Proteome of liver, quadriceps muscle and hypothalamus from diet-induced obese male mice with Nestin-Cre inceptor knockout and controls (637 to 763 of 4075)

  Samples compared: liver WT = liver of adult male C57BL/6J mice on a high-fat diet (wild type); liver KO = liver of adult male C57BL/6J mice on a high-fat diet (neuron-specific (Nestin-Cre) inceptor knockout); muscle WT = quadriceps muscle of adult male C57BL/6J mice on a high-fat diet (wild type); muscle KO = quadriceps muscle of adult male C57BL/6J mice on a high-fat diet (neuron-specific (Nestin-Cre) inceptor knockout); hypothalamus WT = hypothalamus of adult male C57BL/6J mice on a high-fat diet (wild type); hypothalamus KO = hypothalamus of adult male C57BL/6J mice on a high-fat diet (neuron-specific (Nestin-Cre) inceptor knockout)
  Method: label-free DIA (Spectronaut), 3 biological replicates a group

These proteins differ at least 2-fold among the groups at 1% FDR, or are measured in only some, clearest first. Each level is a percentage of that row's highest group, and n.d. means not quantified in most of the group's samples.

  Sec31b [Q3TZ89]  liver WT = 3, liver KO = 4, muscle WT = 67, muscle KO = 100, hypothalamus WT = n.d., hypothalamus KO = n.d.
  Golt1b [Q9CR60]  liver WT = 4, liver KO = 6, muscle WT = 98, muscle KO = 100, hypothalamus WT = 12, hypothalamus KO = 9
  Myorg [Q69ZQ1]  liver WT = 15, liver KO = 14, muscle WT = 90, muscle KO = 100, hypothalamus WT = 9, hypothalamus KO = 9
  Col6a2 [Q02788]  liver WT = 5, liver KO = 7, muscle WT = 90, muscle KO = 100, hypothalamus WT = n.d., hypothalamus KO = 7
  Tomm40l [Q9CZR3]  liver WT = 4, liver KO = 4, muscle WT = 53, muscle KO = 34, hypothalamus WT = 83, hypothalamus KO = 100
  Bst2 [Q8R2Q8]  liver WT = 100, liver KO = 72, muscle WT = 38, muscle KO = 60, hypothalamus WT = 3, hypothalamus KO = 4
  Nudt19 [P11930]  liver WT = 98, liver KO = 100, muscle WT = 14, muscle KO = 11, hypothalamus WT = 6, hypothalamus KO = 8
  Eif2d [Q61211]  liver WT = 73, liver KO = 100, muscle WT = 47, muscle KO = 63, hypothalamus WT = 4, hypothalamus KO = 8
  Sdr39u1 [Q5M8N4]  liver WT = 8, liver KO = 9, muscle WT = 89, muscle KO = 100, hypothalamus WT = 29, hypothalamus KO = 28
  Mthfd1l [Q3V3R1]  liver WT = 5, liver KO = 4, muscle WT = n.d., muscle KO = n.d., hypothalamus WT = 95, hypothalamus KO = 100
  Adsl [P54822]  liver WT = 12, liver KO = 11, muscle WT = 80, muscle KO = 100, hypothalamus WT = 16, hypothalamus KO = 17
  Vdac2 [Q60930]  liver WT = 11, liver KO = 9, muscle WT = 42, muscle KO = 33, hypothalamus WT = 100, hypothalamus KO = 93
  Dctn1 [O08788]  liver WT = 14, liver KO = 13, muscle WT = 43, muscle KO = 45, hypothalamus WT = 100, hypothalamus KO = 95
  Pecr [Q99MZ7]  liver WT = 15, liver KO = 100, muscle WT = 2, muscle KO = 3, hypothalamus WT = <1, hypothalamus KO = <1
  Relch [E9QM90]  liver WT = 10, liver KO = 19, muscle WT = 10, muscle KO = 5, hypothalamus WT = 100, hypothalamus KO = 99
  Csad [Q9DBE0]  liver WT = 96, liver KO = 100, muscle WT = 2, muscle KO = 2, hypothalamus WT = 4, hypothalamus KO = 3
  Lpin1 [Q91ZP3]  liver WT = 12, liver KO = 16, muscle WT = 100, muscle KO = 99, hypothalamus WT = 5, hypothalamus KO = 7
  Hsp90b1 [P08113]  liver WT = 100, liver KO = 81, muscle WT = 11, muscle KO = 9, hypothalamus WT = 27, hypothalamus KO = 26
  Hsph1 [Q61699]  liver WT = 11, liver KO = 11, muscle WT = 8, muscle KO = 11, hypothalamus WT = 100, hypothalamus KO = 98
  Cyp4f15 [Q8VCA4]  liver WT = 100, liver KO = 68, muscle WT = n.d., muscle KO = n.d., hypothalamus WT = 3, hypothalamus KO = 3
  Palm [Q9Z0P4]  liver WT = n.d., liver KO = n.d., muscle WT = n.d., muscle KO = 4, hypothalamus WT = 100, hypothalamus KO = 96
  Sh3bgrl3 [Q91VW3]  liver WT = 9, liver KO = 12, muscle WT = 9, muscle KO = 11, hypothalamus WT = 95, hypothalamus KO = 100
  Smap2 [Q7TN29]  liver WT = 49, liver KO = 39, muscle WT = 8, muscle KO = 10, hypothalamus WT = 100, hypothalamus KO = 88
  Tst [P52196]  liver WT = 100, liver KO = 87, muscle WT = 7, muscle KO = 4, hypothalamus WT = 24, hypothalamus KO = 26
  Clasp1 [A0A087WNW8]  liver WT = 9, liver KO = 12, muscle WT = 41, muscle KO = 43, hypothalamus WT = 100, hypothalamus KO = 99
  Acot1 [O55137]  liver WT = 68, liver KO = 100, muscle WT = 6, muscle KO = 6, hypothalamus WT = 16, hypothalamus KO = 17
  Cntfr [O88507]  liver WT = 5, liver KO = 7, muscle WT = 14, muscle KO = 12, hypothalamus WT = 93, hypothalamus KO = 100
  Slc25a22 [Q9D6M3]  liver WT = 31, liver KO = 32, muscle WT = 4, muscle KO = 6, hypothalamus WT = 100, hypothalamus KO = 99
  Cnnm2 [Q3TWN3]  liver WT = 3, liver KO = 5, muscle WT = 80, muscle KO = 100, hypothalamus WT = 12, hypothalamus KO = 10
  Bzw2 [Q91VK1]  liver WT = 10, liver KO = 10, muscle WT = 95, muscle KO = 100, hypothalamus WT = 7, hypothalamus KO = 6
  Cdk14 [O35495]  liver WT = 4, liver KO = 5, muscle WT = 100, muscle KO = 100, hypothalamus WT = 45, hypothalamus KO = 80
  Cltb [Q6IRU5]  liver WT = 12, liver KO = 9, muscle WT = 7, muscle KO = 8, hypothalamus WT = 100, hypothalamus KO = 91
  Pfkl [P12382]  liver WT = 41, liver KO = 39, muscle WT = 6, muscle KO = 5, hypothalamus WT = 90, hypothalamus KO = 100
  Plekhb1 [Q9QYE9]  liver WT = 3, liver KO = 2, muscle WT = 12, muscle KO = n.d., hypothalamus WT = 98, hypothalamus KO = 100
  Smpdl3a [P70158]  liver WT = 53, liver KO = 63, muscle WT = 66, muscle KO = 100, hypothalamus WT = 6, hypothalamus KO = 4
  Pdia4 [P08003]  liver WT = 100, liver KO = 99, muscle WT = 15, muscle KO = 13, hypothalamus WT = 13, hypothalamus KO = 13
  C4b [P01029]  liver WT = 93, liver KO = 100, muscle WT = 21, muscle KO = 20, hypothalamus WT = 10, hypothalamus KO = 7
  Kera [O35367]  liver WT = 1, liver KO = n.d., muscle WT = 100, muscle KO = 94, hypothalamus WT = n.d., hypothalamus KO = n.d.
  Akr1a1 [Q9JII6]  liver WT = 91, liver KO = 100, muscle WT = 12, muscle KO = 12, hypothalamus WT = 24, hypothalamus KO = 24
  Pea15 [Q62048]  liver WT = 2, liver KO = 2, muscle WT = n.d., muscle KO = 2, hypothalamus WT = 84, hypothalamus KO = 100
  Glt1d1 [A4FUP9]  liver WT = 14, liver KO = 17, muscle WT = 100, muscle KO = 100, hypothalamus WT = 10, hypothalamus KO = 10
  Creg1 [O88668]  liver WT = 100, liver KO = 88, muscle WT = 41, muscle KO = 41, hypothalamus WT = 7, hypothalamus KO = 8
  Btbd17 [Q9DB72]  liver WT = 10, liver KO = 3, muscle WT = 3, muscle KO = 2, hypothalamus WT = 92, hypothalamus KO = 100
  Neo1 [E9QK04]  liver WT = 11, liver KO = 17, muscle WT = 6, muscle KO = 5, hypothalamus WT = 100, hypothalamus KO = 100
  Capn1 [O35350]  liver WT = 12, liver KO = 12, muscle WT = 100, muscle KO = 97, hypothalamus WT = 9, hypothalamus KO = 11
  Rps6ka3 [P18654]  liver WT = 13, liver KO = 19, muscle WT = 100, muscle KO = 96, hypothalamus WT = 6, hypothalamus KO = 7
  Hsbp1 [Q9CQZ1]  liver WT = <1, liver KO = 12, muscle WT = 4, muscle KO = 7, hypothalamus WT = 95, hypothalamus KO = 100
  Atp2b1 [G5E829]  liver WT = 6, liver KO = 5, muscle WT = 17, muscle KO = 19, hypothalamus WT = 89, hypothalamus KO = 100
  Paqr9 [Q6TCG2]  liver WT = 21, liver KO = 100, muscle WT = 7, muscle KO = 6, hypothalamus WT = <1, hypothalamus KO = <1
  Amy1 [P00687]  liver WT = 21, liver KO = 28, muscle WT = 100, muscle KO = 72, hypothalamus WT = 2, hypothalamus KO = 4
  Pycr2 [Q922Q4]  liver WT = 5, liver KO = 2, muscle WT = n.d., muscle KO = n.d., hypothalamus WT = 99, hypothalamus KO = 100
  Tns1 [A0A087WQM0]  liver WT = 33, liver KO = 38, muscle WT = 100, muscle KO = 98, hypothalamus WT = 12, hypothalamus KO = 13
  Cntnap1 [O54991]  liver WT = n.d., liver KO = 2, muscle WT = 14, muscle KO = n.d., hypothalamus WT = 66, hypothalamus KO = 100
  Kyat3 [Q71RI9]  liver WT = 88, liver KO = 100, muscle WT = 23, muscle KO = 27, hypothalamus WT = 7, hypothalamus KO = 9
  Ap2a2 [P17427]  liver WT = 28, liver KO = 27, muscle WT = 10, muscle KO = 11, hypothalamus WT = 94, hypothalamus KO = 100
  Gdi1 [P50396]  liver WT = 7, liver KO = 7, muscle WT = 7, muscle KO = 6, hypothalamus WT = 93, hypothalamus KO = 100
  Gna13 [P27601]  liver WT = 12, liver KO = 12, muscle WT = 17, muscle KO = 16, hypothalamus WT = 100, hypothalamus KO = 90
  Mpi [Q924M7]  liver WT = 8, liver KO = 11, muscle WT = 75, muscle KO = 100, hypothalamus WT = 33, hypothalamus KO = 26
  Cox6a1 [P43024]  liver WT = 50, liver KO = 100, muscle WT = 6, muscle KO = 6, hypothalamus WT = 52, hypothalamus KO = 50
  Lgals3 [P16110]  liver WT = 83, liver KO = 100, muscle WT = 41, muscle KO = 49, hypothalamus WT = 4, hypothalamus KO = 5
  Pank4 [Q80YV4]  liver WT = 11, liver KO = 10, muscle WT = 91, muscle KO = 100, hypothalamus WT = 33, hypothalamus KO = 39
  Flnb [Q80X90]  liver WT = 99, liver KO = 100, muscle WT = 26, muscle KO = 26, hypothalamus WT = 11, hypothalamus KO = 11
  Itih3 [Q61704]  liver WT = 11, liver KO = 7, muscle WT = 26, muscle KO = 24, hypothalamus WT = 100, hypothalamus KO = 92
  Phpt1 [Q9DAK9]  liver WT = 13, liver KO = 8, muscle WT = 87, muscle KO = 100, hypothalamus WT = 40, hypothalamus KO = 36
  Nefl [P08551]  liver WT = 4, liver KO = 3, muscle WT = 5, muscle KO = 6, hypothalamus WT = 91, hypothalamus KO = 100
  Rcn2 [Q8BP92]  liver WT = 6, liver KO = 5, muscle WT = 17, muscle KO = 29, hypothalamus WT = 100, hypothalamus KO = 79
  N4bp1 [Q6A037]  liver WT = 3, liver KO = 3, muscle WT = 73, muscle KO = 100, hypothalamus WT = 22, hypothalamus KO = 19
  Ap2m1 [P84091]  liver WT = 20, liver KO = 19, muscle WT = 9, muscle KO = 10, hypothalamus WT = 100, hypothalamus KO = 91
  Nckipsd [Q9ESJ4]  liver WT = 5, liver KO = 7, muscle WT = 21, muscle KO = 20, hypothalamus WT = 93, hypothalamus KO = 100
  Crat [P47934]  liver WT = 13, liver KO = 15, muscle WT = 73, muscle KO = 100, hypothalamus WT = 7, hypothalamus KO = 7
  Mfge8 [P21956]  liver WT = 8, liver KO = 12, muscle WT = 90, muscle KO = 100, hypothalamus WT = 12, hypothalamus KO = 12
  Sec63 [Q8VHE0]  liver WT = 90, liver KO = 100, muscle WT = 38, muscle KO = 25, hypothalamus WT = 10, hypothalamus KO = 10
  Nid2 [O88322]  liver WT = 11, liver KO = 16, muscle WT = 98, muscle KO = 100, hypothalamus WT = 18, hypothalamus KO = 18
  Myl3 [P09542]  liver WT = n.d., liver KO = n.d., muscle WT = 19, muscle KO = 100, hypothalamus WT = 2, hypothalamus KO = <1
  Necap1 [Q9CR95]  liver WT = 2, liver KO = 4, muscle WT = n.d., muscle KO = n.d., hypothalamus WT = 85, hypothalamus KO = 100
  Kif5c [P28738]  liver WT = 10, liver KO = 10, muscle WT = 19, muscle KO = 21, hypothalamus WT = 100, hypothalamus KO = 96
  Idh3g [P70404]  liver WT = 9, liver KO = 6, muscle WT = 82, muscle KO = 100, hypothalamus WT = 89, hypothalamus KO = 79
  Colgalt1 [Q8K297]  liver WT = 76, liver KO = 100, muscle WT = 29, muscle KO = 24, hypothalamus WT = 7, hypothalamus KO = 6
  Otud4 [B2RRE7]  liver WT = 32, liver KO = 33, muscle WT = 100, muscle KO = 96, hypothalamus WT = 10, hypothalamus KO = 8
  Npepl1 [Q6NSR8]  liver WT = 64, liver KO = 72, muscle WT = 100, muscle KO = 95, hypothalamus WT = 13, hypothalamus KO = 10
  Cyrib [Q921M7]  liver WT = 6, liver KO = 10, muscle WT = 38, muscle KO = 33, hypothalamus WT = 100, hypothalamus KO = 79
  Ppcs [Q8VDG5]  liver WT = 100, liver KO = 82, muscle WT = 58, muscle KO = 43, hypothalamus WT = 11, hypothalamus KO = 10
  Coro2a [Q8C0P5]  liver WT = n.d., liver KO = <1, muscle WT = n.d., muscle KO = n.d., hypothalamus WT = 79, hypothalamus KO = 100
  Cd1d1 [A0A0R4J090]  liver WT = 62, liver KO = 100, muscle WT = 5, muscle KO = 4, hypothalamus WT = 4, hypothalamus KO = 4
  Sorbs3 [Q9R1Z8]  liver WT = 30, liver KO = 35, muscle WT = 93, muscle KO = 100, hypothalamus WT = 10, hypothalamus KO = 9
  Hsdl1 [Q8BTX9]  liver WT = 9, liver KO = 9, muscle WT = 30, muscle KO = 36, hypothalamus WT = 100, hypothalamus KO = 87
  Fus [P56959]  liver WT = 15, liver KO = 9, muscle WT = 7, muscle KO = 6, hypothalamus WT = 84, hypothalamus KO = 100
  Rigi [Q6Q899]  liver WT = 85, liver KO = 100, muscle WT = 12, muscle KO = 8, hypothalamus WT = 4, hypothalamus KO = 7
  Wdr44 [Q6NVE8]  liver WT = 11, liver KO = 4, muscle WT = n.d., muscle KO = n.d., hypothalamus WT = 89, hypothalamus KO = 100
  Sun1 [Q9D666]  liver WT = 9, liver KO = 8, muscle WT = 100, muscle KO = 99, hypothalamus WT = 16, hypothalamus KO = 15
  Coro2b [Q8BH44]  liver WT = 7, liver KO = 4, muscle WT = n.d., muscle KO = n.d., hypothalamus WT = 97, hypothalamus KO = 100
  Akt2 [Q60823]  liver WT = 58, liver KO = 51, muscle WT = 86, muscle KO = 100, hypothalamus WT = 12, hypothalamus KO = 10
  Usp11 [Q99K46]  liver WT = 5, liver KO = n.d., muscle WT = n.d., muscle KO = n.d., hypothalamus WT = 100, hypothalamus KO = 84
  Ugt8 [Q64676]  liver WT = 2, liver KO = n.d., muscle WT = n.d., muscle KO = n.d., hypothalamus WT = 77, hypothalamus KO = 100
  Xylb [Q3TNA1]  liver WT = 84, liver KO = 86, muscle WT = 75, muscle KO = 100, hypothalamus WT = 7, hypothalamus KO = 6
  Cd47 [A0A2R8VK70]  liver WT = 12, liver KO = 5, muscle WT = n.d., muscle KO = n.d., hypothalamus WT = 95, hypothalamus KO = 100
  Csrp1 [P97315]  liver WT = 6, liver KO = 6, muscle WT = 7, muscle KO = 7, hypothalamus WT = 84, hypothalamus KO = 100
  Nqo2 [Q9JI75]  liver WT = 79, liver KO = 100, muscle WT = 12, muscle KO = 26, hypothalamus WT = 5, hypothalamus KO = 6
  Stx16 [Q8BVI5]  liver WT = 9, liver KO = 5, muscle WT = n.d., muscle KO = n.d., hypothalamus WT = 96, hypothalamus KO = 100
  Acan [Q61282]  liver WT = 3, liver KO = 3, muscle WT = n.d., muscle KO = n.d., hypothalamus WT = 90, hypothalamus KO = 100
  Aldoc [P05063]  liver WT = 3, liver KO = 3, muscle WT = n.d., muscle KO = n.d., hypothalamus WT = 100, hypothalamus KO = 100
  Slc35b1 [P97858]  liver WT = 33, liver KO = 19, muscle WT = 82, muscle KO = 100, hypothalamus WT = 3, hypothalamus KO = 2
  Sar1b [Q9CQC9]  liver WT = 90, liver KO = 86, muscle WT = 86, muscle KO = 100, hypothalamus WT = 10, hypothalamus KO = 11
  Atp1a1 [Q8VDN2]  liver WT = 30, liver KO = 26, muscle WT = 11, muscle KO = 12, hypothalamus WT = 100, hypothalamus KO = 94
  Abi2 [P62484]  liver WT = 3, liver KO = 3, muscle WT = n.d., muscle KO = n.d., hypothalamus WT = 100, hypothalamus KO = 94
  Pex10 [B1AUE5]  liver WT = 100, liver KO = 94, muscle WT = 20, muscle KO = 4, hypothalamus WT = 2, hypothalamus KO = 2
  Tusc3 [Q8BTV1]  liver WT = n.d., liver KO = 2, muscle WT = n.d., muscle KO = n.d., hypothalamus WT = 100, hypothalamus KO = 91
  Fkbp2 [P45878]  liver WT = 100, liver KO = 96, muscle WT = 10, muscle KO = 10, hypothalamus WT = 45, hypothalamus KO = 46
  Ankrd2 [Q9WV06]  liver WT = <1, liver KO = <1, muscle WT = 28, muscle KO = 100, hypothalamus WT = n.d., hypothalamus KO = n.d.
  Myo1c [Q9WTI7]  liver WT = 56, liver KO = 57, muscle WT = 100, muscle KO = 92, hypothalamus WT = 11, hypothalamus KO = 9
  Mup8 [A2AKN8]  liver WT = 95, liver KO = 100, muscle WT = 4, muscle KO = 1, hypothalamus WT = 1, hypothalamus KO = 1
  Uroc1 [Q8VC12]  liver WT = 100, liver KO = 75, muscle WT = 6, muscle KO = n.d., hypothalamus WT = 1, hypothalamus KO = n.d.
  Fnbp1 [Q80TY0]  liver WT = 6, liver KO = 3, muscle WT = n.d., muscle KO = n.d., hypothalamus WT = 100, hypothalamus KO = 94
  Stxbp6 [Q8R3T5]  liver WT = 3, liver KO = 6, muscle WT = 4, muscle KO = n.d., hypothalamus WT = 100, hypothalamus KO = 99
  Ssr1 [Q9CY50]  liver WT = 100, liver KO = 78, muscle WT = 41, muscle KO = 39, hypothalamus WT = 12, hypothalamus KO = 11
  Tmem30a [Q8VEK0]  liver WT = 63, liver KO = 64, muscle WT = 11, muscle KO = 12, hypothalamus WT = 98, hypothalamus KO = 100
  Snx30 [Q8CE50]  liver WT = 4, liver KO = <1, muscle WT = n.d., muscle KO = n.d., hypothalamus WT = 100, hypothalamus KO = 99
  Prodh [Q9WU79]  liver WT = 98, liver KO = 100, muscle WT = 5, muscle KO = 3, hypothalamus WT = 16, hypothalamus KO = 16
  Fdps [Q920E5]  liver WT = 100, liver KO = 92, muscle WT = 3, muscle KO = 2, hypothalamus WT = 15, hypothalamus KO = 17
  Gmpr2 [Q99L27]  liver WT = 64, liver KO = 100, muscle WT = 7, muscle KO = 11, hypothalamus WT = 85, hypothalamus KO = 83
  Ywhag [P61982]  liver WT = 12, liver KO = 11, muscle WT = 41, muscle KO = 52, hypothalamus WT = 99, hypothalamus KO = 100
  Hspa12b [Q9CZJ2]  liver WT = 9, liver KO = 8, muscle WT = 100, muscle KO = 90, hypothalamus WT = 14, hypothalamus KO = 14
  Krt8 [P11679]  liver WT = 100, liver KO = 77, muscle WT = 14, muscle KO = 30, hypothalamus WT = 5, hypothalamus KO = 11
  Srm [Q64674]  liver WT = 40, liver KO = 37, muscle WT = 10, muscle KO = 9, hypothalamus WT = 100, hypothalamus KO = 86
  Cttn [Q60598]  liver WT = 30, liver KO = 30, muscle WT = 11, muscle KO = 11, hypothalamus WT = 100, hypothalamus KO = 100
  Slc25a20 [Q9Z2Z6]  liver WT = 100, liver KO = 88, muscle WT = 60, muscle KO = 86, hypothalamus WT = 9, hypothalamus KO = 8
  Rab5c [P35278]  liver WT = 30, liver KO = 29, muscle WT = 5, muscle KO = 7, hypothalamus WT = 88, hypothalamus KO = 100